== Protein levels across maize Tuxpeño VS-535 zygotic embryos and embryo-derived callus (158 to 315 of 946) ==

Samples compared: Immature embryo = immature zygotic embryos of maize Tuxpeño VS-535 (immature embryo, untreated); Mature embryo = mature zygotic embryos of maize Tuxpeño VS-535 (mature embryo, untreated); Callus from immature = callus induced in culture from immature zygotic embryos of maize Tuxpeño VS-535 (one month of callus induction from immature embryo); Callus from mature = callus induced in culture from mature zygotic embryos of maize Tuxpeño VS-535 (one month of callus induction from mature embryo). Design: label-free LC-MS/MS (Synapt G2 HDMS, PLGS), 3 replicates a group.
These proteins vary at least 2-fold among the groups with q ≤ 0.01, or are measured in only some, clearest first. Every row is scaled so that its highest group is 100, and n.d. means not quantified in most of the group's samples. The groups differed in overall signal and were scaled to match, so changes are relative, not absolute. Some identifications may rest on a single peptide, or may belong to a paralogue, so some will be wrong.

R40C1_1, Ricin B-like lectin R40C1	Immature embryo = 98, Mature embryo = 100, Callus from immature = 31, Callus from mature = 63
ZEAMMB73_Zm00001d020898, Heat shock protein 90-2	Immature embryo = 100, Mature embryo = 53, Callus from immature = 29, Callus from mature = 20
ZEAMMB73_Zm00001d006008, Heat shock protein 90-2	Immature embryo = 100, Mature embryo = 65, Callus from immature = 32, Callus from mature = 22
LOC100191862, dTDP-glucose dehydratase homolog csu219	Immature embryo = 14, Mature embryo = n.d., Callus from immature = 100, Callus from mature = 57
ZEAMMB73_Zm00001d006056, L-ascorbate peroxidase 2 cytosolic	Immature embryo = 47, Mature embryo = 26, Callus from immature = 100, Callus from mature = 41
Q9AXG8, Lipoxygenase	Immature embryo = n.d., Mature embryo = 4, Callus from immature = 100, Callus from mature = 30
lox3, Lipoxygenase	Immature embryo = n.d., Mature embryo = 4, Callus from immature = 100, Callus from mature = 30
ZEAMMB73_Zm00001d031332, Heat shock protein 90-2	Immature embryo = 100, Mature embryo = 56, Callus from immature = 26, Callus from mature = 17
ppdk, Pyruvate_ phosphate dikinase	Immature embryo = 37, Mature embryo = 100, Callus from immature = 50, Callus from mature = 23
ZEAMMB73_Zm00001d038163, Pyruvate orthophosphate dikinase1	Immature embryo = 37, Mature embryo = 100, Callus from immature = 49, Callus from mature = 22
ZEAMMB73_Zm00001d028709, Ascorbate peroxidase homolog3	Immature embryo = 49, Mature embryo = 24, Callus from immature = 100, Callus from mature = 44
HSP90-1, Heat shock protein 90	Immature embryo = 100, Mature embryo = 56, Callus from immature = 26, Callus from mature = 18
POD1, APx1-Cytosolic Ascorbate Peroxidase	Immature embryo = 47, Mature embryo = 24, Callus from immature = 100, Callus from mature = 44
C5IHC7, Pyruvate_ phosphate dikinase	Immature embryo = 38, Mature embryo = 100, Callus from immature = 51, Callus from mature = 23
C5IHF1, Pyruvate_ phosphate dikinase	Immature embryo = 38, Mature embryo = 100, Callus from immature = 51, Callus from mature = 23
MDHC_0, Malate dehydrogenase	Immature embryo = 56, Mature embryo = 27, Callus from immature = 100, Callus from mature = 64
PPDK1, Pyruvate orthophosphate dikinase 1	Immature embryo = 37, Mature embryo = 100, Callus from immature = 49, Callus from mature = 21
ATPB_4, ATP synthase subunit beta	Immature embryo = 100, Mature embryo = 85, Callus from immature = 73, Callus from mature = 25
LOC100381303, Tubulin alpha chain	Immature embryo = 100, Mature embryo = 61, Callus from immature = 20, Callus from mature = 15
Q08062, Malate dehydrogenase, cytoplasmic	Immature embryo = 56, Mature embryo = 27, Callus from immature = 100, Callus from mature = 64
B4FUE7, S-adenosylmethionine synthase	Immature embryo = 17, Mature embryo = n.d., Callus from immature = 61, Callus from mature = 100
C5IHD3, Pyruvate_ phosphate dikinase	Immature embryo = 38, Mature embryo = 100, Callus from immature = 52, Callus from mature = 23
PPDK1_1, Pyruvate_ phosphate dikinase 1_ chloroplastic	Immature embryo = 37, Mature embryo = 100, Callus from immature = 49, Callus from mature = 22
GF14D_0, 14-3-3-like protein GF14-D	Immature embryo = 100, Mature embryo = 54, Callus from immature = 32, Callus from mature = 16
B7ZYP6, pyruvate, phosphate dikinase	Immature embryo = 37, Mature embryo = 100, Callus from immature = 49, Callus from mature = 22
hsp, Hsp70 protein	Immature embryo = 100, Mature embryo = 55, Callus from immature = 37, Callus from mature = 21
ZEAMMB73_Zm00001d033623, Lipoxygenase	Immature embryo = n.d., Mature embryo = 4, Callus from immature = 100, Callus from mature = 33
ZEAMMB73_Zm00001d013367, Tubulin alpha chain	Immature embryo = 100, Mature embryo = 61, Callus from immature = 20, Callus from mature = 16
B6T7L9, 14-3-3-like protein	Immature embryo = 100, Mature embryo = 57, Callus from immature = 35, Callus from mature = 17
C5IHD9, Pyruvate_ phosphate dikinase	Immature embryo = 38, Mature embryo = 100, Callus from immature = 54, Callus from mature = 21
ATPB, ATP synthase subunit beta, mitochondrial	Immature embryo = 100, Mature embryo = 84, Callus from immature = 73, Callus from mature = 26
ZEAMMB73_Zm00001d034761, Actin-7	Immature embryo = 63, Mature embryo = 31, Callus from immature = 92, Callus from mature = 100
B4FT47, 14_3_3 domain-containing protein	Immature embryo = 100, Mature embryo = 57, Callus from immature = 35, Callus from mature = 17
ZEAMMB73_Zm00001d038929, ATP synthase subunit beta	Immature embryo = 100, Mature embryo = 84, Callus from immature = 73, Callus from mature = 26
ZEAMMB73_Zm00001d028998, Hydroxyproline-rich glycoprotein family protein	Immature embryo = 83, Mature embryo = 100, Callus from immature = 32, Callus from mature = 63
TUBA1, Tubulin alpha-1 chain	Immature embryo = 100, Mature embryo = 61, Callus from immature = 21, Callus from mature = 16
Q8W531, S-adenosylmethionine synthase	Immature embryo = 14, Mature embryo = n.d., Callus from immature = 55, Callus from mature = 100
Zm00014a_019795, Actin-3	Immature embryo = 63, Mature embryo = 32, Callus from immature = 92, Callus from mature = 100
Os03g0700400, Putative linoleate 9S-lipoxygenase 3	Immature embryo = n.d., Mature embryo = 4, Callus from immature = 100, Callus from mature = 30
LOC542363, Alcohol dehydrogenase 1	Immature embryo = 31, Mature embryo = 70, Callus from immature = 100, Callus from mature = 85
SAMS1_0, S-adenosylmethionine synthase	Immature embryo = 20, Mature embryo = n.d., Callus from immature = 76, Callus from mature = 100
LOC100282324, S-adenosylmethionine synthase	Immature embryo = 20, Mature embryo = n.d., Callus from immature = 75, Callus from mature = 100
GF14D_4, 14-3-3-like protein GF14-D	Immature embryo = 100, Mature embryo = 62, Callus from immature = 40, Callus from mature = 16
B6T681, S-adenosylmethionine synthase	Immature embryo = 20, Mature embryo = n.d., Callus from immature = 75, Callus from mature = 100
ZEAMMB73_Zm00001d052855, HSP protein	Immature embryo = 100, Mature embryo = 51, Callus from immature = 26, Callus from mature = 24
Maz63, Actin	Immature embryo = 65, Mature embryo = 30, Callus from immature = 93, Callus from mature = 100
LOC100273404, Actin-7	Immature embryo = 63, Mature embryo = 31, Callus from immature = 92, Callus from mature = 100
LOC100284817, Phosphoserine aminotransferase	Immature embryo = 34, Mature embryo = 32, Callus from immature = 88, Callus from mature = 100
ZEAMMB73_Zm00001d009146, S-adenosylmethionine synthase	Immature embryo = 21, Mature embryo = n.d., Callus from immature = 75, Callus from mature = 100
HSP81-1_0, Heat shock protein 81-1	Immature embryo = 100, Mature embryo = 56, Callus from immature = 26, Callus from mature = 21
ZEAMMB73_Zm00001d007446, 14-3-3-like protein	Immature embryo = 100, Mature embryo = 55, Callus from immature = 33, Callus from mature = 17
LOC542285, 14-3-3-like protein	Immature embryo = 100, Mature embryo = 55, Callus from immature = 33, Callus from mature = 17
SAMS1_1, S-adenosylmethionine synthase	Immature embryo = 20, Mature embryo = n.d., Callus from immature = 78, Callus from mature = 100
GF14D_2, 14-3-3-like protein GF14-D	Immature embryo = 100, Mature embryo = 55, Callus from immature = 33, Callus from mature = 17
Zm00014a_032358, Eukaryotic initiation factor 4A-3	Immature embryo = 100, Mature embryo = 71, Callus from immature = 47, Callus from mature = 19
B4G0K5, Hydroxyproline-rich glycoprotein family protein	Immature embryo = 84, Mature embryo = 100, Callus from immature = 31, Callus from mature = 63
PSAT1, Phosphoserine aminotransferase	Immature embryo = 33, Mature embryo = 29, Callus from immature = 89, Callus from mature = 100
C0PA67, Tubulin beta chain	Immature embryo = 81, Mature embryo = 100, Callus from immature = 40, Callus from mature = 28
Maz56, Actin	Immature embryo = 70, Mature embryo = 30, Callus from immature = 98, Callus from mature = 100
TUBA3, Tubulin alpha-3 chain	Immature embryo = 100, Mature embryo = 68, Callus from immature = 16, Callus from mature = 23
Chib3H-h, Xylanase inhibitor protein 2	Immature embryo = n.d., Mature embryo = n.d., Callus from immature = 100, Callus from mature = 24
LOC100194360, S-adenosylmethionine synthase	Immature embryo = 21, Mature embryo = n.d., Callus from immature = 76, Callus from mature = 100
ZEAMMB73_Zm00001d014030, Malate dehydrogenase	Immature embryo = 53, Mature embryo = 22, Callus from immature = 100, Callus from mature = 68
UXS6_1, UDP-glucuronic acid decarboxylase 6	Immature embryo = 16, Mature embryo = n.d., Callus from immature = 100, Callus from mature = 57
C0PLZ0, HATPase_c domain-containing protein	Immature embryo = 100, Mature embryo = 57, Callus from immature = 26, Callus from mature = 21
ZEAMMB73_Zm00001d033931, Alcohol dehydrogenase 1	Immature embryo = 35, Mature embryo = 76, Callus from immature = 100, Callus from mature = 84
LOC100383576, Tubulin beta chain	Immature embryo = 84, Mature embryo = 100, Callus from immature = 39, Callus from mature = 26
B4FV86, Actin-1	Immature embryo = 69, Mature embryo = 32, Callus from immature = 98, Callus from mature = 100
ZEAMMB73_Zm00001d007234, Ascorbate peroxidase2	Immature embryo = 20, Mature embryo = n.d., Callus from immature = 100, Callus from mature = 55
Maz89, Actin	Immature embryo = 67, Mature embryo = 30, Callus from immature = 89, Callus from mature = 100
LOC100272870, Acidic endochitinase	Immature embryo = n.d., Mature embryo = n.d., Callus from immature = 100, Callus from mature = 24
ACT7_8, Actin-7	Immature embryo = 71, Mature embryo = 32, Callus from immature = 97, Callus from mature = 100
LOC100281811, Actin-7	Immature embryo = 71, Mature embryo = 32, Callus from immature = 97, Callus from mature = 100
B6UIR3, UDP-glucuronic acid decarboxylase 1	Immature embryo = 16, Mature embryo = n.d., Callus from immature = 100, Callus from mature = 55
LOC100193447, UDP-glucuronic acid decarboxylase 5	Immature embryo = 16, Mature embryo = n.d., Callus from immature = 100, Callus from mature = 56
C5IHC9, Pyruvate_ phosphate dikinase	Immature embryo = 45, Mature embryo = 100, Callus from immature = 60, Callus from mature = 26
GRF1, 14-3-3-like protein GF14-6	Immature embryo = 100, Mature embryo = 75, Callus from immature = 53, Callus from mature = 19
TUBB8, Tubulin beta-8 chain	Immature embryo = 88, Mature embryo = 100, Callus from immature = 37, Callus from mature = 25
GRF1_4, 14-3-3-like protein GF14-6	Immature embryo = 100, Mature embryo = 75, Callus from immature = 54, Callus from mature = 19
R40G2_0, Ricin B-like lectin R40G2	Immature embryo = 66, Mature embryo = 100, Callus from immature = 43, Callus from mature = 30
ZEAMMB73_Zm00001d022421, Hydroxyproline-rich glycoprotein family protein	Immature embryo = 66, Mature embryo = 100, Callus from immature = 43, Callus from mature = 30
TUBB5, Tubulin beta-5 chain	Immature embryo = 87, Mature embryo = 100, Callus from immature = 37, Callus from mature = 25
LOC100216946, Guanine nucleotide-binding protein beta subunit-like protein	Immature embryo = 100, Mature embryo = 70, Callus from immature = 45, Callus from mature = 24
C5IHD1, Pyruvate_ phosphate dikinase	Immature embryo = 39, Mature embryo = 100, Callus from immature = 55, Callus from mature = 24
C5IHE1, Pyruvate_ phosphate dikinase	Immature embryo = 35, Mature embryo = 100, Callus from immature = 55, Callus from mature = 24
C5IHD6, Pyruvate_ phosphate dikinase	Immature embryo = 42, Mature embryo = 100, Callus from immature = 52, Callus from mature = 26
TUBB7, Tubulin beta-7 chain	Immature embryo = 81, Mature embryo = 100, Callus from immature = 38, Callus from mature = 29
TUBB7_3, Tubulin beta chain	Immature embryo = 82, Mature embryo = 100, Callus from immature = 38, Callus from mature = 29
LIP_6, Lipase	Immature embryo = n.d., Mature embryo = n.d., Callus from immature = 100, Callus from mature = 20
B6TJT5, 14-3-3-like protein GF14-6	Immature embryo = 100, Mature embryo = 74, Callus from immature = 55, Callus from mature = 20
RACK1A_1, Guanine nucleotide-binding protein subunit beta-like protein A	Immature embryo = 100, Mature embryo = 70, Callus from immature = 46, Callus from mature = 24
ZEAMMB73_Zm00001d035621, Aspartic proteinase A1	Immature embryo = 19, Mature embryo = 100, Callus from immature = 32, Callus from mature = n.d.
C4J722, Hydroxyproline-rich glycoprotein family protein	Immature embryo = 88, Mature embryo = 100, Callus from immature = 31, Callus from mature = 53
LOC100192829, Enoyl-[acyl-carrier-protein] reductase	Immature embryo = 100, Mature embryo = 71, Callus from immature = 20, Callus from mature = n.d.
LOC100277743, Triacylglycerol lipase-like 1	Immature embryo = n.d., Mature embryo = n.d., Callus from immature = 100, Callus from mature = 18
LOX1.1_0, Lipoxygenase	Immature embryo = n.d., Mature embryo = n.d., Callus from immature = 100, Callus from mature = 23
LOX, Lipoxygenase	Immature embryo = n.d., Mature embryo = n.d., Callus from immature = 100, Callus from mature = 23
LOC542185, Chaperonin 60 subunit beta 2 chloroplastic	Immature embryo = 100, Mature embryo = 48, Callus from immature = 30, Callus from mature = 26
ZEAMMB73_Zm00001d043834, ATP synthase subunit beta	Immature embryo = 100, Mature embryo = 85, Callus from immature = 76, Callus from mature = 30
GAPC, Glyceraldehyde 3-phosphate dehydrogenase	Immature embryo = 44, Mature embryo = 39, Callus from immature = 75, Callus from mature = 100
B6TXR8, Phosphoserine aminotransferase	Immature embryo = 35, Mature embryo = 34, Callus from immature = 92, Callus from mature = 100
HSP81-1_2, Heat shock protein 81-1	Immature embryo = 100, Mature embryo = 53, Callus from immature = 27, Callus from mature = 23
G6PGH1_1, 6-phosphogluconate dehydrogenase_ decarboxylating	Immature embryo = 15, Mature embryo = n.d., Callus from immature = 100, Callus from mature = 99
adh1A, Alcohol dehydrogenase 1	Immature embryo = 35, Mature embryo = 77, Callus from immature = 100, Callus from mature = 81
Maz83, Actin	Immature embryo = 71, Mature embryo = 32, Callus from immature = 93, Callus from mature = 100
Zm00014a_015572, 14-3-3-like protein GF14-C	Immature embryo = 100, Mature embryo = 47, Callus from immature = 36, Callus from mature = 17
LOC100285226, 14-3-3-like protein	Immature embryo = 100, Mature embryo = 47, Callus from immature = 36, Callus from mature = 17
ZEAMMB73_Zm00001d049059, Alcohol dehydrogenase 2	Immature embryo = 20, Mature embryo = 49, Callus from immature = 100, Callus from mature = 48
pdh2, 6-phosphogluconate dehydrogenase_ decarboxylating	Immature embryo = 15, Mature embryo = n.d., Callus from immature = 100, Callus from mature = 99
C4J602, hydroperoxide dehydratase	Immature embryo = n.d., Mature embryo = 25, Callus from immature = 100, Callus from mature = 33
ADH2, Alcohol dehydrogenase 2	Immature embryo = 20, Mature embryo = 49, Callus from immature = 100, Callus from mature = 48
ZEAMMB73_Zm00001d032742, Aspartic proteinase A1	Immature embryo = 20, Mature embryo = 100, Callus from immature = 32, Callus from mature = n.d.
ZEAMMB73_Zm00001d045544, Chaperonin 60 subunit beta 2 chloroplastic	Immature embryo = 100, Mature embryo = 47, Callus from immature = 30, Callus from mature = 26
ZEAMMB73_Zm00001d014673, Eucaryotic initiation factor4	Immature embryo = 100, Mature embryo = 77, Callus from immature = 40, Callus from mature = 26
ZEAMMB73_Zm00001d042541, Lipoxygenase	Immature embryo = n.d., Mature embryo = n.d., Callus from immature = 100, Callus from mature = 23
ZEAMMB73_Zm00001d035925, 6-phosphogluconate dehydrogenase_ decarboxylating	Immature embryo = 16, Mature embryo = n.d., Callus from immature = 100, Callus from mature = 99
LOC541700, 6-phosphogluconate dehydrogenase_ decarboxylating	Immature embryo = 15, Mature embryo = n.d., Callus from immature = 100, Callus from mature = 99
ADH1, Alcohol dehydrogenase	Immature embryo = 36, Mature embryo = 81, Callus from immature = 100, Callus from mature = 81
C0PNE4, Gln_synt_b-grasp domain-containing protein	Immature embryo = n.d., Mature embryo = n.d., Callus from immature = 100, Callus from mature = 21
LOC100279512, General regulatory factor2	Immature embryo = 100, Mature embryo = 71, Callus from immature = 48, Callus from mature = 21
ATPA, ATP synthase subunit alpha, mitochondrial	Immature embryo = 67, Mature embryo = 100, Callus from immature = 90, Callus from mature = 26
TUBB6, Tubulin beta-6 chain	Immature embryo = 81, Mature embryo = 100, Callus from immature = 32, Callus from mature = 27
Zm00014a_013980, Malate dehydrogenase	Immature embryo = 55, Mature embryo = 25, Callus from immature = 100, Callus from mature = 62
atp1, ATP synthase subunit alpha	Immature embryo = 67, Mature embryo = 100, Callus from immature = 90, Callus from mature = 26
atp1-a2, ATP synthase subunit alpha	Immature embryo = 67, Mature embryo = 100, Callus from immature = 90, Callus from mature = 26
C5IHC4, Pyruvate_ phosphate dikinase	Immature embryo = 33, Mature embryo = 100, Callus from immature = 47, Callus from mature = 25
GRF2, 14-3-3-like protein GF14-12	Immature embryo = 100, Mature embryo = 72, Callus from immature = 49, Callus from mature = 21
Zm00014a_025137, Aspartic proteinase oryzasin-1	Immature embryo = 20, Mature embryo = 100, Callus from immature = 33, Callus from mature = n.d.
B6TSQ9, Aspartic proteinase oryzasin-1	Immature embryo = 22, Mature embryo = 100, Callus from immature = 43, Callus from mature = n.d.
Q6PLR9, 14-3-3-like protein	Immature embryo = 100, Mature embryo = 44, Callus from immature = 39, Callus from mature = 18
B6T440, Adenosylhomocysteinase	Immature embryo = 77, Mature embryo = 30, Callus from immature = 83, Callus from mature = 100
LOC103643291, 14-3-3-like protein	Immature embryo = 100, Mature embryo = 44, Callus from immature = 43, Callus from mature = 20
LOC100282150, Adenosylhomocysteinase	Immature embryo = 77, Mature embryo = 30, Callus from immature = 83, Callus from mature = 100
SAHH, Adenosylhomocysteinase	Immature embryo = 77, Mature embryo = 30, Callus from immature = 83, Callus from mature = 100
Zm00014a_001064, 14-3-3-like protein GF14-C	Immature embryo = 100, Mature embryo = 44, Callus from immature = 43, Callus from mature = 20
Q41741, Eukaryotic initiation factor 4A	Immature embryo = 100, Mature embryo = 68, Callus from immature = 47, Callus from mature = 24
Sb03g046810_2, Peroxidase	Immature embryo = n.d., Mature embryo = n.d., Callus from immature = 100, Callus from mature = 35
ZEAMMB73_Zm00001d042453, Aldolase1	Immature embryo = 37, Mature embryo = 38, Callus from immature = 66, Callus from mature = 100
ZEAMMB73_Zm00001d002899, Peroxidase	Immature embryo = n.d., Mature embryo = n.d., Callus from immature = 100, Callus from mature = 35
ZEAMMB73_Zm00001d019926, Enoyl-[acyl-carrier-protein] reductase	Immature embryo = 100, Mature embryo = 79, Callus from immature = 22, Callus from mature = n.d.
ZEAMMB73_Zm00001d043158, Tubulin beta chain	Immature embryo = 82, Mature embryo = 100, Callus from immature = 32, Callus from mature = 27
B6TYL3, S-adenosylmethionine synthase	Immature embryo = 28, Mature embryo = n.d., Callus from immature = 87, Callus from mature = 100
ZEAMMB73_Zm00001d048021, Allene oxide synthase1	Immature embryo = n.d., Mature embryo = 26, Callus from immature = 100, Callus from mature = 33
ZEAMMB73_Zm00001d021789, SH3 domain-containing protein	Immature embryo = 21, Mature embryo = 100, Callus from immature = 29, Callus from mature = n.d.
Zm00014a_030129, Tubulin alpha chain	Immature embryo = 100, Mature embryo = 70, Callus from immature = 19, Callus from mature = n.d.
C5IHE4, Pyruvate_ phosphate dikinase	Immature embryo = 35, Mature embryo = 100, Callus from immature = 45, Callus from mature = 26
B7ZZX9, Lipoxygenase	Immature embryo = n.d., Mature embryo = n.d., Callus from immature = 100, Callus from mature = 25
ZEAMMB73_Zm00001d006651, Tubulin alpha chain	Immature embryo = 100, Mature embryo = 70, Callus from immature = 19, Callus from mature = n.d.
B6SLL8, Malate dehydrogenase	Immature embryo = 55, Mature embryo = 26, Callus from immature = 100, Callus from mature = 62
TUBB2, Tubulin beta-2 chain	Immature embryo = 86, Mature embryo = 100, Callus from immature = 35, Callus from mature = 28
eIF-4A, Translation initiation factor	Immature embryo = 100, Mature embryo = 76, Callus from immature = 35, Callus from mature = 24
ADK2_1, Adenosine kinase 2	Immature embryo = 25, Mature embryo = n.d., Callus from immature = 100, Callus from mature = 34
C0PM42, Sucrose synthase	Immature embryo = 100, Mature embryo = 23, Callus from immature = 56, Callus from mature = 45
ZEAMMB73_Zm00001d009594, Aspartic proteinase A1	Immature embryo = 23, Mature embryo = 100, Callus from immature = 43, Callus from mature = n.d.
B6U4D6, Phenylalanine ammonia-lyase	Immature embryo = 22, Mature embryo = n.d., Callus from immature = 100, Callus from mature = 77
B4G1E1, Actin-1	Immature embryo = 26, Mature embryo = 23, Callus from immature = 74, Callus from mature = 100
B8A2B4, WD_REPEATS_REGION domain-containing protein	Immature embryo = 100, Mature embryo = 96, Callus from immature = 58, Callus from mature = 28
ZEAMMB73_Zm00001d022085, UDP-arabinopyranose mutase 3	Immature embryo = 32, Mature embryo = 27, Callus from immature = 100, Callus from mature = 31